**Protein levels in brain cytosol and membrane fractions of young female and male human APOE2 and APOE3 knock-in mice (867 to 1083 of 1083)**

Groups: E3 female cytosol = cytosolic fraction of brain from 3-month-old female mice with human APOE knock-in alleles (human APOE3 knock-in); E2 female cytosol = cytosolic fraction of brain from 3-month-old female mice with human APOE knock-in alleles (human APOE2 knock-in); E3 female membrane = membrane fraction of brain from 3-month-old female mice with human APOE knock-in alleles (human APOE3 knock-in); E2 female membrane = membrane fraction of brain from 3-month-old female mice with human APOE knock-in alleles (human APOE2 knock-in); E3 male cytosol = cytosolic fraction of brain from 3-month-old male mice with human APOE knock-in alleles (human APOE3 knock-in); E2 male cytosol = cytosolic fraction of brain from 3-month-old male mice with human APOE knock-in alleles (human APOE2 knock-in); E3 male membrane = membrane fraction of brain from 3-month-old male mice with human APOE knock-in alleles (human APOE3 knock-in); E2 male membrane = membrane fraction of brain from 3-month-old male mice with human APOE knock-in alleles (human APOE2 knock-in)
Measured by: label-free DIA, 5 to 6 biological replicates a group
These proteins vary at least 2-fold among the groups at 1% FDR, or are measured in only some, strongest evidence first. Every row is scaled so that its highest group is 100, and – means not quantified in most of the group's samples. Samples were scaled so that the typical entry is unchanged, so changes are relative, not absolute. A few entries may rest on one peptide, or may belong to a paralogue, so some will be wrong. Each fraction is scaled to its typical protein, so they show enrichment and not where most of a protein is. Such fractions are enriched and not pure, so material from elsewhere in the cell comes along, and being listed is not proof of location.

Gene name,Name,E3 female cytosol,E2 female cytosol,E3 female membrane,E2 female membrane,E3 male cytosol,E2 male cytosol,E3 male membrane,E2 male membrane
Gpx1,Glutathione peroxidase 1,94,85,58,53,96,100,49,52
Caprin1,Caprin-1,86,100,63,60,84,87,47,45
Rab8a,Ras-related protein Rab-8A,25,22,100,83,56,65,55,57
Pcyox1,Prenylcysteine oxidase 1,40,36,100,99,48,45,96,97
Mpp1,55 kDa erythrocyte membrane protein,74,74,63,100,88,91,28,28
Mgll,Monoglyceride lipase,42,38,86,100,32,31,85,84
Trim9,E3 ubiquitin-protein ligase TRIM9,43,49,91,85,57,58,89,100
Myo6,Unconventional myosin-VI,40,39,100,88,45,49,77,78
S100b,Protein S100-B,100,47,36,29,56,76,26,29
Camsap3,Calmodulin-regulated spectrin-associated protein 3,41,37,100,80,53,55,78,78
Akap5,A-kinase anchor protein 5,32,28,100,77,30,30,47,48
Klc2,Kinesin light chain 2,65,70,46,42,93,100,54,51
Chmp4b,Charged multivesicular body protein 4b,43,33,91,86,32,37,100,98
Rbfox1,RNA binding protein fox-1 homolog 1,36,37,81,68,49,43,100,90
Mapre2,Microtubule-associated protein RP/EB family member 2,100,98,63,65,78,80,45,46
Mical3,[F-actin]-monooxygenase MICAL3,34,27,57,100,29,23,39,41
Prkar1a,cAMP-dependent protein kinase type I-alpha regulatory subunit,74,74,94,95,43,45,99,100
Nptxr,Neuronal pentraxin receptor,47,48,64,70,35,35,93,100
Cdv3,Protein CDV3,100,97,20,25,70,73,26,30
Arpc3,Actin-related protein 2/3 complex subunit 3,100,58,95,60,67,73,21,23
Coro1a,Coronin-1A,82,100,37,35,80,79,53,50
Mapre3,Microtubule-associated protein RP/EB family member 3,93,99,48,43,99,100,40,41
Clptm1,Putative lipid scramblase CLPTM1,61,54,95,100,41,39,93,91
Dld,"Dihydrolipoyl dehydrogenase, mitochondrial",46,47,84,82,53,52,98,100
Ywhaq,14-3-3 protein theta,100,94,24,18,48,59,32,30
Necab2,N-terminal EF-hand calcium-binding protein 2,100,87,50,48,82,81,41,43
Pacs1,Phosphofurin acidic cluster sorting protein 1,21,20,100,52,14,14,22,22
Epn1,Epsin-1,100,80,36,45,75,84,59,56
C1qc,Complement C1q subcomponent subunit C,83,85,70,74,43,50,100,100
Rbm3,RNA-binding protein 3,52,49,73,79,43,40,92,100
Syngr3,Synaptogyrin-3,47,39,100,97,58,59,87,88
Marcks,Myristoylated alanine-rich C-kinase substrate,47,39,100,88,59,54,72,81
Tmcc2,Transmembrane and coiled-coil domains protein 2,49,28,85,100,34,33,74,79
Eif4a3,Eukaryotic initiation factor 4A-III,84,100,64,62,34,32,58,62
Stam,Signal transducing adapter molecule 1,96,100,46,51,87,89,62,61
Ogt,UDP-N-acetylglucosamine--peptide N-acetylglucosaminyltransferase 110 kDa subunit,100,99,48,49,69,70,43,46
Rab14,Ras-related protein Rab-14,32,33,78,54,100,98,57,59
Idh3g,"Isocitrate dehydrogenase [NAD] subunit gamma 1, mitochondrial",39,46,95,92,48,50,96,100
Hapln4,Hyaluronan and proteoglycan link protein 4,38,45,59,56,85,100,55,55
Dbt,"Lipoamide acyltransferase component of branched-chain alpha-keto acid dehydrogenase complex, mitochondrial",38,36,68,76,60,61,100,100
Rps19,Small ribosomal subunit protein eS19,100,85,45,48,78,75,79,79
Hnrnpu,Heterogeneous nuclear ribonucleoprotein U,48,53,61,70,48,44,98,100
Eci1,"Enoyl-CoA delta isomerase 1, mitochondrial",100,94,39,39,85,89,56,58
Chl1,Neural cell adhesion molecule L1-like protein,41,40,48,75,34,33,95,100
Endod1,Endonuclease domain-containing 1 protein,46,41,100,83,49,46,62,63
Sh3gl2,Endophilin-A1,100,95,37,43,71,75,44,42
Ermn,Ermin,73,61,95,91,48,50,100,96
Ncl,Nucleolin,84,97,53,46,100,89,49,48
Sf3b4,Splicing factor 3B subunit 4,49,52,100,86,49,47,92,90
Zzef1,Zinc finger ZZ-type and EF-hand domain-containing protein 1,36,42,40,63,89,100,23,37
Arhgap1,Rho GTPase-activating protein 1,86,73,59,64,100,96,47,50
Dnm1l,Dynamin-1-like protein,100,96,51,47,97,96,46,44
Lxn,Latexin,100,100,37,46,98,99,48,41
Ppp2r5b,Serine/threonine-protein phosphatase 2A 56 kDa regulatory subunit beta isoform,97,100,55,45,84,92,49,51
Clip2,CAP-Gly domain-containing linker protein 2,53,44,100,79,31,30,40,39
Gstz1,Maleylacetoacetate isomerase,90,74,51,52,83,100,39,39
Mrps15,Small ribosomal subunit protein uS15m,52,45,96,97,47,49,99,100
Twf1,Twinfilin-1,91,100,49,54,91,93,52,54
Tnik,Traf2 and NCK-interacting protein kinase,13,14,100,42,15,14,23,24
Cltc,Clathrin heavy chain 1,80,74,61,68,100,98,48,50
Septin6,Septin-6,49,51,89,77,59,57,100,93
Cct3,T-complex protein 1 subunit gamma,90,100,41,45,96,98,61,64
Cs,"Citrate synthase, mitochondrial",53,49,70,81,56,57,98,100
Phactr1,Phosphatase and actin regulator 1,42,41,100,84,51,53,82,85
Rpl5,Large ribosomal subunit protein uL18,93,100,83,58,74,66,39,34
Dmtn,Dematin,47,38,100,95,61,64,86,84
Prrc2c,Protein PRRC2C,100,93,45,48,69,70,73,75
Ddx39b,Spliceosome RNA helicase Ddx39b,80,100,53,62,94,95,42,41
Eps15,Epidermal growth factor receptor substrate 15,42,51,77,67,57,57,95,100
Mccc2,"Methylcrotonoyl-CoA carboxylase beta chain, mitochondrial",41,41,74,76,49,48,93,100
Ddx3x,ATP-dependent RNA helicase DDX3X,48,47,95,96,53,52,100,100
Agpat3,1-acyl-sn-glycerol-3-phosphate acyltransferase gamma,40,31,100,96,57,56,93,100
Gap43,Neuromodulin,36,33,60,100,28,30,47,58
Hspd1,"60 kDa heat shock protein, mitochondrial",53,57,100,96,50,48,64,65
Phf24,PHD finger protein 24,88,88,61,53,100,100,45,42
Pdia3,Protein disulfide-isomerase A3,100,99,48,52,73,71,66,69
Sf1,Splicing factor 1,92,100,58,45,83,93,36,36
Ilf2,Interleukin enhancer-binding factor 2,53,62,80,82,48,47,98,100
Prkar1b,cAMP-dependent protein kinase type I-beta regulatory subunit,52,42,94,90,37,37,100,93
Ctsb,Cathepsin B,75,87,31,29,96,100,38,38
Tppp,Tubulin polymerization-promoting protein,100,99,54,53,67,63,46,44
Tubb2b,Tubulin beta-2B chain,78,100,39,37,50,40,37,37
Rtcb,RNA-splicing ligase RtcB homolog,79,79,58,51,98,100,48,48
Cplx1,Complexin-1,100,67,42,43,62,80,34,36
Vapa,Vesicle-associated membrane protein-associated protein A,45,39,88,96,46,48,100,100
Exoc7,Exocyst complex component 7,51,48,97,100,46,45,83,84
Srrm2,Serine/arginine repetitive matrix protein 2,52,47,81,82,45,48,99,100
Ppp2r5c,Serine/threonine-protein phosphatase 2A 56 kDa regulatory subunit gamma isoform,96,100,68,72,87,76,46,48
Arfgef2,Brefeldin A-inhibited guanine nucleotide-exchange protein 2,26,24,48,100,45,44,71,75
Dpysl4,Dihydropyrimidinase-related protein 4,51,55,54,77,47,47,99,100
Rab5a,Ras-related protein Rab-5A,45,40,100,90,73,72,71,71
Gdpd1,Lysophospholipase D GDPD1,49,44,98,92,49,46,93,100
Ppp1cc,Serine/threonine-protein phosphatase PP1-gamma catalytic subunit,35,55,39,38,43,48,100,87
Fahd2a,"Oxaloacetate tautomerase Fahd2a, mitochondrial",92,100,63,76,54,56,41,42
Snap47,Synaptosomal-associated protein 47,97,100,60,55,83,77,38,38
Rdx,Radixin,32,32,29,50,26,27,100,96
Gtf2i,General transcription factor II-I,81,77,60,100,28,25,71,79
Rpl21,Large ribosomal subunit protein eL21,97,100,49,50,96,87,80,76
Ndrg2,Protein NDRG2,90,96,60,59,100,99,49,54
Hnrnph2,Heterogeneous nuclear ribonucleoprotein H2,29,42,45,70,34,34,100,98
Gad1,Glutamate decarboxylase 1,92,100,72,69,84,83,49,50
Chchd2,Coiled-coil-helix-coiled-coil-helix domain-containing protein 2,100,49,18,13,16,20,14,14
Vapb,Vesicle-associated membrane protein-associated protein B,48,43,96,90,89,82,100,97
Fam241b,Protein FAM241B,72,61,99,89,46,53,95,100
Vps13c,Intermembrane lipid transfer protein VPS13C,40,41,74,58,94,100,47,49
Ppp1r1b,Protein phosphatase 1 regulatory subunit 1B,100,56,31,25,75,89,46,49
Ndrg4,Protein NDRG4,86,92,47,50,100,96,65,62
Ubxn6,UBX domain-containing protein 6,98,87,100,85,91,91,46,46
Tagln3,Transgelin-3,100,79,31,56,56,60,35,34
Dlg1,Disks large homolog 1,62,63,100,97,54,47,88,87
Cpne1,Copine-1,99,100,36,26,36,34,31,33
Btbd8,BTB/POZ domain-containing protein 8,100,98,67,75,42,35,68,69
Hnrnpdl,Heterogeneous nuclear ribonucleoprotein D-like,31,36,100,85,41,37,93,90
Rps27,Small ribosomal subunit protein eS27,76,100,42,42,75,67,70,64
Cltb,Clathrin light chain B,100,90,26,38,82,87,86,79
Padi2,Protein-arginine deiminase type-2,53,56,100,89,50,48,83,82
Cep170,Centrosomal protein of 170 kDa,46,38,57,58,100,96,34,35
Ywhah,14-3-3 protein eta,52,42,19,18,83,100,33,31
Sec22b,Vesicle-trafficking protein SEC22b,60,46,100,91,39,43,86,91
Itsn1,Intersectin-1,61,50,86,88,57,55,100,99
Kpna4,Importin subunit alpha-3,100,85,34,39,70,74,71,72
Actbl2,Beta-actin-like protein 2,42,40,34,31,100,78,86,88
Arf4,ADP-ribosylation factor 4,41,52,51,100,36,36,25,24
Gsn,Gelsolin,30,33,50,100,32,32,43,44
Hebp1,Heme-binding protein 1,92,93,46,44,100,98,55,54
Pacs2,Phosphofurin acidic cluster sorting protein 2,62,67,68,65,97,100,43,40
Septin2,Septin-2,41,38,100,96,47,43,89,92
Cdc42ep4,Cdc42 effector protein 4,44,44,100,80,47,54,58,61
Rhoa,Transforming protein RhoA,77,84,76,63,46,40,100,99
Vgf,Neurosecretory protein VGF,42,26,78,100,50,50,80,76
Cadps2,Calcium-dependent secretion activator 2,70,61,20,35,37,43,89,100
Tprg1l,Tumor protein p63-regulated gene 1-like protein,60,54,79,95,48,48,97,100
Sparcl1,SPARC-like protein 1,100,94,38,41,60,63,50,42
C2cd2l,Phospholipid transfer protein C2CD2L,45,38,93,100,79,75,96,95
Rnf14,E3 ubiquitin-protein ligase RNF14,75,86,93,84,100,100,48,48
Reep2,Receptor expression-enhancing protein 2,56,48,37,57,36,34,99,100
Kifbp,KIF-binding protein,66,63,59,57,100,97,35,36
Ptprz1,Receptor-type tyrosine-protein phosphatase zeta,83,100,52,44,61,55,69,64
Mccc1,"Methylcrotonoyl-CoA carboxylase subunit alpha, mitochondrial",31,33,100,61,33,30,29,29
Smarcc2,SWI/SNF complex subunit SMARCC2,33,35,71,69,96,100,80,73
Hnrnpll,Heterogeneous nuclear ribonucleoprotein L-like,88,100,52,43,78,82,61,64
Sec23a,Protein transport protein Sec23A,98,100,61,50,79,80,44,42
C1qb,Complement C1q subcomponent subunit B,47,58,76,38,95,80,100,81
Hsd17b12,Very-long-chain 3-oxoacyl-CoA reductase,27,24,30,41,95,100,50,51
Bcap31,B-cell receptor-associated protein 31,42,44,75,100,40,48,87,95
Cyb5a,Cytochrome b5,57,40,100,82,67,68,83,79
Rtn3,Reticulon-3,51,45,100,88,49,47,91,90
M6pr,Cation-dependent mannose-6-phosphate receptor,47,46,100,91,64,66,35,32
Calm1,Calmodulin-1,76,70,100,93,39,63,80,74
Tubb5,Tubulin beta-5 chain,82,100,74,35,44,46,24,24
Cttnbp2,Cortactin-binding protein 2,38,31,44,100,35,36,42,44
Scamp3,Secretory carrier-associated membrane protein 3,71,47,97,99,52,48,94,100
Gnb5,Guanine nucleotide-binding protein subunit beta-5,44,55,100,82,70,70,79,76
Mmut,"Methylmalonyl-CoA mutase, mitochondrial",82,93,57,57,100,98,50,55
Ppp1r12a,Protein phosphatase 1 regulatory subunit 12A,27,25,76,100,29,25,72,72
Acad9,"Complex I assembly factor ACAD9, mitochondrial",70,62,95,100,54,50,91,95
Scp2,Sterol carrier protein 2,58,60,65,100,41,36,57,57
Arfgap1,ADP-ribosylation factor GTPase-activating protein 1,67,60,59,74,46,46,100,99
Ptgds,Prostaglandin-H2 D-isomerase,91,100,47,49,89,91,47,52
Calu,Calumenin,96,100,50,54,65,59,65,67
Tpm1,Tropomyosin alpha-1 chain,33,36,100,73,47,46,33,32
Arf6,ADP-ribosylation factor 6,53,44,100,82,71,65,61,59
Add2,Beta-adducin,48,46,100,92,42,43,83,81
Pdk3,"[Pyruvate dehydrogenase (acetyl-transferring)] kinase isozyme 3, mitochondrial",47,45,53,100,42,38,95,97
Prkce,Protein kinase C epsilon type,60,64,100,89,88,79,45,46
Dnm3,Dynamin-3,95,84,48,50,63,63,100,97
Rab6b,Ras-related protein Rab-6B,45,47,37,34,94,100,51,50
Ddx17,Probable ATP-dependent RNA helicase DDX17,34,34,28,55,32,30,97,100
Ppp1r21,Protein phosphatase 1 regulatory subunit 21,51,48,88,100,62,62,58,61
Sarnp,SAP domain-containing ribonucleoprotein,89,91,73,50,97,100,57,61
Atp6v1f,V-type proton ATPase subunit F,54,43,100,93,58,75,77,82
Ppfia3,Liprin-alpha-3,46,44,100,75,75,73,96,98
Tpm4,Tropomyosin alpha-4 chain,36,39,57,67,40,43,87,100
Scg2,Secretogranin-2,91,53,76,79,65,100,32,35
Mink1,Misshapen-like kinase 1,73,83,86,100,39,39,75,77
Arpc4,Actin-related protein 2/3 complex subunit 4,100,89,69,59,70,75,46,47
Eif4b,Eukaryotic translation initiation factor 4B,100,94,56,50,59,53,48,53
Rps15,Small ribosomal subunit protein uS19,80,100,39,42,36,33,44,45
Strn4,Striatin-4,51,47,64,58,100,99,48,45
Pde10a,"cAMP and cAMP-inhibited cGMP 3',5'-cyclic phosphodiesterase 10A",38,39,85,100,39,40,80,81
Ralgapb,Ral GTPase-activating protein subunit beta,49,49,78,85,48,48,100,96
Ccsap,"Centriole, cilia and spindle-associated protein",100,89,48,63,35,34,92,93
Homer3,Homer protein homolog 3,43,48,100,94,42,47,88,91
Ap1s1,AP-1 complex subunit sigma-1A,85,86,32,34,100,95,77,78
Ube3c,Ubiquitin-protein ligase E3C,53,46,93,100,86,88,88,86
Bag5,BAG family molecular chaperone regulator 5,41,37,50,73,93,100,68,70
Rcn2,Reticulocalbin-2,52,37,52,82,65,72,100,100
C1qa,Complement C1q subcomponent subunit A,42,64,85,83,72,60,100,99
Vps53,Vacuolar protein sorting-associated protein 53 homolog,90,81,91,93,100,98,49,59
Tsfm,"Elongation factor Ts, mitochondrial",73,71,92,100,51,49,61,61
Twf2,Twinfilin-2,99,100,49,64,100,90,75,77
Dock3,Dedicator of cytokinesis protein 3,45,44,78,100,62,55,78,81
Tpm3,Tropomyosin alpha-3 chain,61,47,48,66,91,88,100,100
Msn,Moesin,48,48,54,55,100,96,48,50
Rpl9,Large ribosomal subunit protein uL6,46,57,54,51,100,100,45,46
Septin3,Neuronal-specific septin-3,57,50,100,75,44,43,77,79
Rab1a,Ras-related protein Rab-1A,50,54,70,76,50,49,100,99
Tpp1,Tripeptidyl-peptidase 1,85,100,50,51,83,76,81,82
Actr1a,Alpha-centractin,100,87,50,60,81,84,81,80
Septin5,Septin-5,50,45,100,79,49,45,67,64
Mboat7,Membrane-bound acylglycerophosphatidylinositol O-acyltransferase MBOAT7,56,51,82,92,47,46,100,84
Gatd3,"Glutamine amidotransferase-like class 1 domain-containing protein 3, mitochondrial",93,100,50,52,61,58,49,52
Crat,Carnitine O-acetyltransferase,52,50,41,68,82,81,93,100
Gucy1b1,Guanylate cyclase soluble subunit beta-1,75,76,45,51,77,75,100,89
Tubb3,Tubulin beta-3 chain,95,100,43,48,44,42,46,45
Cyria,CYFIP-related Rac1 interactor A,81,75,100,66,96,89,45,41
Sh3d21,SH3 domain-containing protein 21,42,88,100,87,78,55,92,81
Aplp2,Amyloid beta precursor like protein 2,38,46,100,97,56,55,91,69
Arpc5l,Actin-related protein 2/3 complex subunit 5-like protein,100,72,43,52,85,85,66,71
Eif2s1,Eukaryotic translation initiation factor 2 subunit 1,100,91,67,49,84,83,96,95
Ppib,Peptidyl-prolyl cis-trans isomerase B,98,100,68,86,45,43,75,71
Rpl19,Large ribosomal subunit protein eL19,42,48,97,91,79,78,100,92
Brsk2,Serine/threonine-protein kinase BRSK2,99,100,43,61,46,48,57,60
Hnrnph1,Heterogeneous nuclear ribonucleoprotein H,52,72,100,65,43,41,68,70
Cdc42bpa,Serine/threonine-protein kinase MRCK alpha,43,44,55,74,71,73,99,100
Mthfd1l,"Monofunctional C1-tetrahydrofolate synthase, mitochondrial",81,77,72,98,49,51,94,100
Rps21,Small ribosomal subunit protein eS21,93,100,47,46,72,73,55,55